**Metabolite profile of mouse kidney epithelial cells with or without Fh1 and with or without Hira targeting**

Immortalised mouse kidney epithelial cells carrying floxed Fh1 alleles were compared with an Fh1-null clone derived from them. Fh1 encodes fumarate hydratase, the TCA-cycle enzyme that converts fumarate to malate, and its loss causes the renal cancer syndrome HLRCC. Both lines express Cas9 and received either no guide or a guide RNA against Hira, a histone H3.3 chaperone whose loss was found to promote proliferation and invasion of Fh1-deficient cells. Polar metabolites were extracted from subconfluent cultures and measured by HILIC LC-MS.

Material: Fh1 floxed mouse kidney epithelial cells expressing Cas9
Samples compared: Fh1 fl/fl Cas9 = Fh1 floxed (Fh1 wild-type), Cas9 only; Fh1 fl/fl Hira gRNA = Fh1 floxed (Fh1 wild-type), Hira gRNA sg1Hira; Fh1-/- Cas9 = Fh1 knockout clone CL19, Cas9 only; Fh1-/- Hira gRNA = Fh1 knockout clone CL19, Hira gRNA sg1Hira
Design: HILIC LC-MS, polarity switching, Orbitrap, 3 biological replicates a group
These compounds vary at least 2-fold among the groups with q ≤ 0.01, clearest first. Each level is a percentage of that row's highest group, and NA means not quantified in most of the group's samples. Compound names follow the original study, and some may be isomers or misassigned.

| metabolite | Fh1 fl/fl Cas9 | Fh1 fl/fl Hira gRNA | Fh1-/- Cas9 | Fh1-/- Hira gRNA |
| --- | --- | --- | --- | --- |
| S-(2-Succinyl)cysteine | <1 | <1 | 100 | 76 |
| Argininosuccinic acid | 2 | 2 | 99 | 100 |
| N-Acetylaspartic acid | 100 | 3 | 2 | 2 |
| S-Succinylglutathione | 2 | 3 | 93 | 100 |
| Succinyladenosine | <1 | 3 | 100 | 100 |
| SAICAR | 2 | 2 | 85 | 100 |
| Cystathionine | 11 | 100 | 2 | 6 |
| CAR 3:0 | 100 | 44 | 8 | 10 |
| Ophthalmic acid | 100 | 23 | 6 | 12 |
| Fumaric acid | 13 | 11 | 90 | 100 |
| dATP | 34 | 100 | 2 | 15 |
| dCTP | 70 | 100 | 5 | 19 |
| 1-Methylnicotinamide | 42 | 16 | 100 | 75 |
| Phosphoserine | 45 | 100 | 13 | 25 |
| Aconitic acid | 95 | 100 | 15 | 17 |
| Succinic acid | 76 | 19 | 76 | 100 |
| Aspartic acid | 60 | 100 | 14 | 22 |
| Proline | 98 | 100 | 20 | 23 |
| Malic acid | 100 | 87 | 17 | 18 |
| N-Acetylglutamic acid | 100 | 79 | 17 | 21 |
| N-Acetylglutamine | 100 | 84 | 15 | 16 |
| Glyceraldehyde 3-phosphate | 100 | 20 | 86 | 71 |
| Glutamic acid | 100 | 98 | 24 | 24 |
| N-Acetylaspartylglutamic acid | 100 | 90 | 22 | 28 |
| dTTP | 65 | 100 | 20 | 29 |
| CAR 5:0 | 100 | 48 | 21 | 42 |
| Glycerophosphoethanolamine | 100 | 27 | 50 | 67 |
| CAR 2:0 | 53 | 27 | 68 | 100 |
| CTP | 67 | 100 | 18 | 41 |
| CAR 16:1 | 18 | 27 | 28 | 100 |
| Glutathione disulfide | 22 | 100 | 24 | 39 |
| UTP | 77 | 100 | 20 | 44 |
| Orotidine | 100 | 65 | 27 | 34 |
| CAR 14:0 | 25 | 21 | 27 | 100 |
| 2-Oxoglutaric acid | 100 | 67 | 34 | 35 |
| CAR 16:0 | 22 | 25 | 47 | 100 |
| Hypoxanthine | 100 | 94 | 25 | 25 |
| 4-Hydroxyphenyllactic acid | 100 | 100 | 35 | 34 |
| CMP-N-acetylneuraminic acid | 100 | 55 | 45 | 29 |
| Phosphoenolpyruvic acid | 27 | 100 | 16 | 36 |
| dTMP | 66 | 100 | 25 | 36 |
| S-Lactoylglutathione | 14 | 100 | 51 | 55 |
| 5-Formamidoimidazole-4-carboxamide ribotide | 100 | 63 | 11 | 16 |
| gamma-Glutamylcysteine | 32 | 100 | 64 | 53 |
| Homocitrulline | 93 | 100 | 29 | 39 |
| ATP | 71 | 100 | 30 | 54 |
| 4-Methyl-2-oxopentanoic acid | 92 | 100 | 33 | 32 |
| Inositol | 39 | 43 | 52 | 100 |
| CDP | 75 | 100 | 26 | 52 |
| CAR 6:0 | 35 | 45 | 56 | 100 |
| GTP | 59 | 100 | 24 | 63 |
| Glycylglycine | 65 | 100 | 35 | 33 |
| Carnitine | 51 | 44 | 53 | 100 |
| Citric acid | 83 | 100 | 29 | 40 |
| Pentose bisphosphate | 100 | 47 | 24 | 76 |
| Uric acid | 44 | 100 | 39 | 45 |
| Homocysteine | 88 | 100 | 38 | 31 |
| Ornithine | 82 | 100 | 44 | 31 |
| Dihydroorotic acid | 42 | 100 | 38 | 60 |
| beta-Alanine | 82 | 48 | 72 | 100 |
| 2-Oxoisovaleric acid | 76 | 100 | 37 | 34 |
| N-Acetylarginine | 45 | 100 | 76 | 83 |
| Cysteinylglycine | 50 | 100 | 74 | 73 |
| beta-Citrylglutamic acid | 100 | 64 | 38 | 31 |

Fumarate and metabolites that form when it accumulates (S-(2-succinyl)cysteine, S-succinylglutathione, argininosuccinate, succinyladenosine and SAICAR) are highest in the Fh1-null cells, while malate and aconitate are much lower there, as expected when fumarate hydratase is missing. Targeting Hira in Fh1 floxed cells goes with higher deoxynucleotide triphosphates (dATP, dCTP, dTTP) and cystathionine. The Fh1-null cells are a single clone, so some differences between genotypes may reflect clonal variation.